**Cryptococcus neoformans H99 polar metabolites under iron and phosphate availability**

Cells of the reference strain Cryptococcus neoformans H99 were pre-grown in rich medium and then in iron-containing low-iron medium (LIM). They were then shifted for 6 h into LIM that was either iron-replete or iron-limited, and either low in phosphate or supplemented with 20 mM phosphate. Polar and small lipid metabolites were extracted and measured by HILIC LC-MS in negative ion mode. Phosphate availability in this yeast influences echinocandin tolerance, capsule attachment and titan cell formation. The polysaccharide capsule is built from sugar precursors such as UDP-glucuronic acid, UDP-xylose and UDP-galactose.

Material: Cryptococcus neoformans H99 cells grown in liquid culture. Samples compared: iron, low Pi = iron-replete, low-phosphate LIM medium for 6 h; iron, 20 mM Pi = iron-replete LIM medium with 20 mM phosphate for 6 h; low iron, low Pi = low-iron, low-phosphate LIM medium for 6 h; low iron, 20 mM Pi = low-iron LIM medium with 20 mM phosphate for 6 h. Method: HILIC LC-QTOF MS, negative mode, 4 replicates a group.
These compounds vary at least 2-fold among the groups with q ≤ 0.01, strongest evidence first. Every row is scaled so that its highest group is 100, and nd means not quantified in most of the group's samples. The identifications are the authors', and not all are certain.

| metabolite | iron, low Pi | iron, 20 mM Pi | low iron, low Pi | low iron, 20 mM Pi |
| --- | --- | --- | --- | --- |
| Glucuronic acid 1-phosphate | 4 | 58 | 3 | 100 |
| UDP-galactose | 100 | 17 | 72 | 7 |
| N-Acetylasparagine | 100 | 8 | 11 | 2 |
| Citric acid | 100 | 20 | 43 | 2 |
| UMP | 37 | 100 | 26 | 90 |
| LPE 18:2 | 75 | 16 | 100 | 12 |
| N-Acetylglutamine | 100 | 19 | 17 | 14 |
| NADH | 10 | 32 | 100 | 33 |
| UDP-glucuronic acid | 97 | 19 | 100 | 16 |
| Azelaic acid | 44 | 75 | 25 | 100 |
| ADP-ribose | 33 | 100 | 25 | 64 |
| LPE 18:1 | 77 | 27 | 100 | 24 |
| UDP-xylose | 100 | 37 | 72 | 23 |
| Isocitric acid | 100 | 37 | 56 | 18 |
| Xanthine | 100 | 29 | 51 | 26 |
| LPE 16:0 | 78 | 39 | 100 | 34 |
| Aspartyl-Arginine | 49 | 83 | 32 | 100 |
| Malic acid | 100 | 44 | 70 | 29 |
| LPA 18:2 | 100 | 48 | 57 | 27 |
| Phenylalanine | 58 | 35 | 100 | 46 |
| Oxododecanedioic acid | 69 | 85 | 48 | 100 |

The nucleotide sugars UDP-galactose, UDP-glucuronic acid and UDP-xylose, the capsule precursors, are highest in low-phosphate medium and fall steeply with added phosphate. The TCA cycle intermediates citrate, isocitrate and malate follow the same pattern. Glucuronic acid 1-phosphate and UMP instead rise with 20 mM phosphate, while lysophosphatidylethanolamines peak in the low-phosphate conditions, most of all when iron is also limited.